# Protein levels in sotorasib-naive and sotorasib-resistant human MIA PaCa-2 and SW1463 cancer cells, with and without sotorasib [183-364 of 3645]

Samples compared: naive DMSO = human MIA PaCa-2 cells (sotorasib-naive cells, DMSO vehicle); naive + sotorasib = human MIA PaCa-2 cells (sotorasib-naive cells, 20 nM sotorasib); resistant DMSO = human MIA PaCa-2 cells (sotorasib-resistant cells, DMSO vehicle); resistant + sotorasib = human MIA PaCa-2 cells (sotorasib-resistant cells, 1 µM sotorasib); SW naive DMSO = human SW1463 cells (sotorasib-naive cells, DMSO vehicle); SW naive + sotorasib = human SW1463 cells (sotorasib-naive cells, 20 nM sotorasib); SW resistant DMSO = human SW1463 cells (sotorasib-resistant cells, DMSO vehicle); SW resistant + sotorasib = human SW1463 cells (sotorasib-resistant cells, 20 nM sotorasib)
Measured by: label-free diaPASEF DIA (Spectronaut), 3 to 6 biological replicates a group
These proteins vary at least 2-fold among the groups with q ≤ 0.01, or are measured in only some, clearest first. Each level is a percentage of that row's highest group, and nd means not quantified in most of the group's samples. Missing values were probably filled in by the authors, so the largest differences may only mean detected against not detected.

Gene,Protein name,naive DMSO,naive + sotorasib,resistant DMSO,resistant + sotorasib,SW naive DMSO,SW naive + sotorasib,SW resistant DMSO,SW resistant + sotorasib
A1CF,APOBEC1 complementation factor,14,11,14,12,100,62,83,86
GLUL,Glutamine synthetase,8,11,8,13,100,87,80,89
GALC,Galactocerebrosidase,6,46,12,100,4,8,4,4
ACY3,N-acyl-aromatic-L-amino acid amidohydrolase (carboxylate-forming),3,3,3,3,16,100,10,12
IGF2BP1,Insulin-like growth factor 2 mRNA-binding protein 1,9,10,9,10,76,61,100,100
CTSS,Cathepsin S,5,4,5,5,30,100,53,43
MUC13,Mucin-13,10,11,10,10,70,69,71,100
HAAO,"3-hydroxyanthranilate 3,4-dioxygenase",2,2,2,2,17,100,11,11
OAF,Out at first protein homolog,11,7,10,8,100,69,76,89
TRIM72,Tripartite motif-containing protein 72,7,9,7,10,65,45,100,74
ST14,Suppressor of tumorigenicity 14 protein,13,16,12,18,73,100,68,89
FABP5,Fatty acid-binding protein 5,3,2,3,2,17,100,16,21
UGT1A7,UDP-glucuronosyltransferase 1A7,5,5,5,5,50,47,58,100
UBTD1,Ubiquitin domain-containing protein 1,42,75,29,100,6,4,6,7
GALNT5,Polypeptide N-acetylgalactosaminyltransferase 5,12,11,13,11,54,29,100,90
SFN,14-3-3 protein sigma,6,5,7,6,47,100,35,53
SPINT1,Kunitz-type protease inhibitor 1,9,9,9,9,58,99,100,91
PAPSS2,Bifunctional 3'-phosphoadenosine 5'-phosphosulfate synthase 2,9,10,10,12,100,45,86,90
DPP3,Dipeptidyl peptidase 3,3,4,2,4,20,100,17,17
DEGS1,Sphingolipid delta(4)-desaturase DES1,90,67,47,100,7,10,11,8
SEMA3A,Semaphorin-3A,40,60,47,100,7,9,8,7
LIPA,Lysosomal acid lipase/cholesteryl ester hydrolase,57,94,55,100,9,10,10,11
ERN2,Serine/threonine-protein kinase/endoribonuclease IRE2,13,15,13,16,100,65,77,94
DPP4,Dipeptidyl peptidase 4,3,3,2,3,10,100,9,8
FBP1,"Fructose-1,6-bisphosphatase 1",5,4,4,5,18,100,31,33
CRIP1,Cysteine-rich protein 1,5,3,5,4,53,100,54,54
NT5C,"5'(3')-deoxyribonucleotidase, cytosolic type",11,16,10,14,100,53,72,84
PCCB,"Propionyl-CoA carboxylase beta chain, mitochondrial",11,14,11,16,94,75,85,100
TCTN3,Tectonic-3,72,76,80,100,9,12,13,14
S100A16,Protein S100-A16,9,12,9,13,70,50,100,82
PCCA,"Propionyl-CoA carboxylase alpha chain, mitochondrial",11,12,11,14,69,80,85,100
EPB41L1,Band 4.1-like protein 1,12,12,11,14,41,39,100,99
PFKFB2,"6-phosphofructo-2-kinase/fructose-2,6-bisphosphatase 2",12,17,12,19,100,71,77,95
THEM6,Protein THEM6,14,12,14,13,100,95,96,100
CTSH,Pro-cathepsin H,7,12,8,17,45,100,56,59
CHDH,"Choline dehydrogenase, mitochondrial",13,14,12,15,67,84,69,100
CBR4,3-oxoacyl-[acyl-carrier-protein] reductase,10,15,9,13,87,96,64,100
HNF4A,Hepatocyte nuclear factor 4-alpha,11,12,11,14,100,54,82,86
CST1,Cystatin-SN,3,2,3,3,18,100,30,25
KIRREL1,Kin of IRRE-like protein 1,88,64,100,64,9,8,9,9
CDA,Cytidine deaminase,3,3,3,12,27,68,100,67
GNAQ,Guanine nucleotide-binding protein G(q) subunit alpha,11,9,9,9,87,72,80,100
GGH,Gamma-glutamyl hydrolase,4,5,6,6,20,100,28,25
CDH3,Cadherin-3,8,9,8,9,64,100,98,98
CAV1,Caveolin-1,62,43,99,100,8,8,7,10
CHST14,Carbohydrate sulfotransferase 14,47,37,78,100,10,10,10,9
DUSP9,Dual specificity protein phosphatase 9,14,97,13,100,5,8,7,6
FECH,"Ferrochelatase, mitochondrial",42,55,47,100,8,8,8,8
CLYBL,"Citramalyl-CoA lyase, mitochondrial",8,8,9,12,47,100,47,67
CRIP2,Cysteine-rich protein 2,16,100,41,70,5,8,6,5
PPM1H,Protein phosphatase 1H,10,10,11,11,84,47,95,100
CLDN11,Claudin-11,70,86,53,100,7,11,9,8
ANK3,Ankyrin-3,16,18,15,19,96,65,94,100
SNTB1,Beta-1-syntrophin,13,11,13,12,100,47,99,91
ARLN,Sarcoplasmic/endoplasmic reticulum calcium ATPase regulator ARLN,99,35,100,50,<1,2,2,2
SARM1,NAD(+) hydrolase SARM1,35,64,41,100,7,11,8,8
MST1R,Macrophage-stimulating protein receptor,17,12,16,13,71,34,100,100
STX3,Syntaxin-3,10,13,15,21,80,100,96,91
TBC1D4,TBC1 domain family member 4,13,13,13,13,78,83,88,100
METTL26,Methyltransferase-like 26,10,9,9,13,100,68,100,91
SRR,Serine racemase,65,100,51,85,11,14,11,10
POFUT2,GDP-fucose protein O-fucosyltransferase 2,28,43,35,100,8,11,10,10
NF2,Merlin,72,57,100,81,14,16,14,13
OLFM4,Olfactomedin-4,5,4,5,5,35,100,83,80
B3GNT3,"N-acetyllactosaminide beta-1,3-N-acetylglucosaminyltransferase 3",10,8,9,8,89,40,100,97
HOOK1,Protein Hook homolog 1,15,16,16,16,100,86,90,73
COL6A1,Collagen alpha-1(VI) chain,16,58,18,100,8,12,9,9
MANF,Mesencephalic astrocyte-derived neurotrophic factor,8,9,8,12,47,31,100,44
EEF1A2,Elongation factor 1-alpha 2,49,89,70,100,8,8,8,8
COQ10B,"Coenzyme Q-binding protein COQ10 homolog B, mitochondrial",55,66,75,100,9,13,10,8
GIPC2,PDZ domain-containing protein GIPC2,14,11,15,13,100,79,65,75
SIGIRR,Single Ig IL-1-related receptor,14,13,14,13,89,96,76,100
PSMB10,Proteasome subunit beta type-10,2,8,3,7,13,100,12,15
IFI30,Gamma-interferon-inducible lysosomal thiol reductase,6,5,5,6,20,100,19,20
PACSIN3,Protein kinase C and casein kinase substrate in neurons protein 3,100,95,65,60,12,12,11,12
SORL1,Sortilin-related receptor,9,7,9,8,24,100,29,37
DBN1,Drebrin,67,89,76,100,10,12,11,11
SLC6A20,Sodium- and chloride-dependent transporter XTRP3,10,11,9,11,45,35,94,100
UBL3,Ubiquitin-like protein 3,8,9,7,10,64,100,77,71
MZT2A,Mitotic-spindle organizing protein 2A,7,7,7,7,56,30,100,62
CBS,Cystathionine beta-synthase,52,98,76,100,8,8,6,7
PTPN6,Tyrosine-protein phosphatase non-receptor type 6,14,13,14,14,98,58,78,100
MYOF,Myoferlin,86,70,86,100,8,7,15,17
ACY1,Aminoacylase-1,8,12,9,12,74,100,82,81
TJP3,Tight junction protein ZO-3,12,15,13,15,57,55,65,100
PPP1R18,Phostensin,84,48,100,44,10,9,11,10
GAL3ST2,Galactose-3-O-sulfotransferase 2,10,8,10,9,61,100,45,73
NOL4L,Nucleolar protein 4-like,13,14,12,15,82,100,96,80
CYP3A5,Cytochrome P450 3A5,7,9,7,10,76,54,100,94
GSTT2/GSTT2B,Glutathione S-transferase theta-2,33,87,33,100,6,6,6,7
PRKAG2,5'-AMP-activated protein kinase subunit gamma-2,48,90,81,100,10,10,9,10
FERMT1,Fermitin family homolog 1,19,18,18,16,100,78,76,89
ANXA4,Annexin A4,7,12,6,13,93,93,99,100
GFPT1,Glutamine--fructose-6-phosphate aminotransferase [isomerizing] 1,8,11,8,11,100,76,77,88
DDAH1,"N(G),N(G)-dimethylarginine dimethylaminohydrolase 1",4,4,4,5,14,100,13,18
ENPP4,Bis(5'-adenosyl)-triphosphatase ENPP4,5,7,5,7,21,100,27,23
VWA8,von Willebrand factor A domain-containing protein 8,15,13,15,14,87,69,89,100
EVPL,Envoplakin,15,13,15,14,42,40,100,71
RAB20,Ras-related protein Rab-20,10,11,11,11,100,66,87,95
FKBP11,Peptidyl-prolyl cis-trans isomerase FKBP11,11,10,9,9,80,90,100,85
SARG,Specifically androgen-regulated gene protein,10,12,9,12,42,51,100,76
ABRACL,Costars family protein ABRACL,3,5,4,8,19,100,27,26
ADH6,Alcohol dehydrogenase 6,11,13,11,13,91,100,22,28
RUNX1,Runt-related transcription factor 1,94,63,100,50,11,12,14,12
GCLC,Glutamate--cysteine ligase catalytic subunit,12,14,10,14,100,71,79,83
TES,Testin,11,10,11,9,70,87,100,85
PNPLA4,Patatin-like phospholipase domain-containing protein 4,13,13,12,14,87,64,84,100
P3H1,Prolyl 3-hydroxylase 1,74,64,71,100,11,14,12,12
DGAT1,Diacylglycerol O-acyltransferase 1,8,9,10,11,100,46,82,98
ATP2B4,Plasma membrane calcium-transporting ATPase 4,85,70,70,100,10,12,15,16
FGF2,Fibroblast growth factor 2,11,54,23,100,6,6,5,4
CLDN3,Claudin-3,10,10,11,11,47,84,97,100
HMOX1,Heme oxygenase 1,25,31,37,100,8,12,12,10
TMEM238,Transmembrane protein 238,12,7,10,7,84,66,88,100
MYO1A,Unconventional myosin-Ia,10,10,9,10,100,61,77,85
SUGP2,SURP and G-patch domain-containing protein 2,90,64,100,78,18,18,16,16
TFAP2A,Transcription factor AP-2-alpha,69,90,100,94,12,18,11,12
LOXL2,Lysyl oxidase homolog 2,23,31,40,100,7,9,7,7
JAM3,Junctional adhesion molecule C,78,70,90,100,6,16,12,8
SLC12A4,Solute carrier family 12 member 4,84,56,100,93,14,18,18,20
EPHB3,Ephrin type-B receptor 3,10,10,11,10,100,76,54,59
PRSS8,Prostasin,13,11,13,12,54,100,68,82
DLG3,Disks large homolog 3,15,19,13,20,100,57,86,95
MGLL,Monoglyceride lipase,19,11,19,14,65,44,92,100
SMCHD1,Structural maintenance of chromosomes flexible hinge domain-containing protein 1,92,73,100,85,19,15,19,20
ACOT11,Acyl-coenzyme A thioesterase 11,12,12,11,13,100,56,83,85
GSTM4,Glutathione S-transferase Mu 4,6,13,6,9,100,31,64,70
LAD1,Ladinin-1,9,9,8,8,44,100,65,41
TMC4,Voltage-gated chloride channel TMC4,14,10,14,12,99,62,100,99
CA12,Carbonic anhydrase 12,8,6,8,8,100,97,33,55
SYNGR1,Synaptogyrin-1,52,61,46,100,3,10,3,2
ELMO3,Engulfment and cell motility protein 3,15,15,16,16,92,85,94,100
LMO7,LIM domain 7,11,10,11,11,53,57,100,64
CDC20,Cell division cycle protein 20 homolog,90,23,100,13,11,8,12,10
DSP,Desmoplakin,16,15,17,18,75,98,78,100
GRHL2,Grainyhead-like protein 2 homolog,19,13,17,14,100,55,99,95
TXN,Thioredoxin,5,8,6,10,26,100,59,27
VKORC1,Vitamin K epoxide reductase complex subunit 1,78,73,68,100,9,7,7,10
CAMSAP3,Calmodulin-regulated spectrin-associated protein 3,16,20,15,20,85,70,97,100
LSR,Lipolysis-stimulated lipoprotein receptor,11,12,10,11,56,70,100,90
CGAS,Cyclic GMP-AMP synthase,100,58,84,27,6,8,7,6
C11orf54,Ester hydrolase C11orf54,5,5,5,6,21,100,42,28
CNP,"2',3'-cyclic-nucleotide 3'-phosphodiesterase",81,90,86,100,18,21,19,19
RAB3IP,Rab-3A-interacting protein,13,19,13,19,100,60,86,100
CARMIL1,F-actin-uncapping protein LRRC16A,17,13,16,16,100,76,90,86
FKRP,Ribitol 5-phosphate transferase FKRP,46,63,89,100,9,9,8,8
GSDMD,Gasdermin-D,13,14,12,14,83,56,83,100
OPLAH,5-oxoprolinase,11,15,11,21,96,99,88,100
MYO15B,Unconventional myosin-XVB,16,16,15,16,87,100,66,72
ACSS2,"Acetyl-coenzyme A synthetase, cytoplasmic",13,17,12,21,100,96,72,95
DNAJC3,DnaJ homolog subfamily C member 3,17,19,15,22,92,47,94,100
SLC2A1,"Solute carrier family 2, facilitated glucose transporter member 1",28,17,27,16,37,30,92,100
SOAT1,Sterol O-acyltransferase 1,100,75,87,80,10,11,10,8
SPIRE1,Protein spire homolog 1,31,47,38,100,12,15,12,13
MYH10,Myosin-10,59,82,58,100,12,15,12,13
MLF2,Myeloid leukemia factor 2,100,76,85,43,20,17,18,20
RAB12,Ras-related protein Rab-12,100,75,95,93,13,13,23,20
ACE2,Angiotensin-converting enzyme 2,10,11,9,12,19,24,100,82
MLXIPL,Carbohydrate-responsive element-binding protein,11,13,10,14,100,50,77,82
CDHR5,Cadherin-related family member 5,3,4,3,4,7,100,8,11
PNPO,Pyridoxine-5'-phosphate oxidase,10,15,10,11,49,100,70,44
IL1RN,Interleukin-1 receptor antagonist protein,7,7,8,8,19,20,100,78
COG3,Conserved oligomeric Golgi complex subunit 3,19,20,17,19,100,69,84,89
MYEF2,Myelin expression factor 2,54,71,70,100,13,11,12,13
MYO1C,Unconventional myosin-Ic,40,57,59,100,12,11,12,13
OSTF1,Osteoclast-stimulating factor 1,10,12,9,13,60,51,100,81
MSLN,Mesothelin,10,10,11,10,11,14,100,75
COLGALT1,Procollagen galactosyltransferase 1,79,64,84,100,14,14,16,16
STAP2,Signal-transducing adaptor protein 2,12,10,12,11,73,35,100,90
CTNNA1,Catenin alpha-1,10,12,10,14,57,100,60,61
LRRC20,Leucine-rich repeat-containing protein 20,11,16,9,12,100,72,80,90
LGALS3,Galectin-3,9,15,11,13,71,100,76,56
STK39,non-specific serine/threonine protein kinase,16,15,15,16,82,47,100,100
NMT2,Glycylpeptide N-tetradecanoyltransferase 2,51,95,51,100,12,12,12,13
HNF4G,Hepatocyte nuclear factor 4-gamma,18,13,19,15,100,69,86,90
RAB34,Ras-related protein Rab-34,100,53,61,53,10,11,9,9
FUCA1,Tissue alpha-L-fucosidase,12,18,12,21,84,70,92,100
ATP6AP2,Renin receptor,100,57,97,82,15,11,12,16
LPCAT2,Lysophosphatidylcholine acyltransferase 2,15,12,15,12,51,51,68,100
SLCO2B1,Solute carrier organic anion transporter family member 2B1,15,12,12,11,73,69,100,83
L1CAM,Neural cell adhesion molecule L1,12,17,13,100,10,12,10,9
PNMA2,Paraneoplastic antigen Ma2,35,46,100,78,8,7,6,8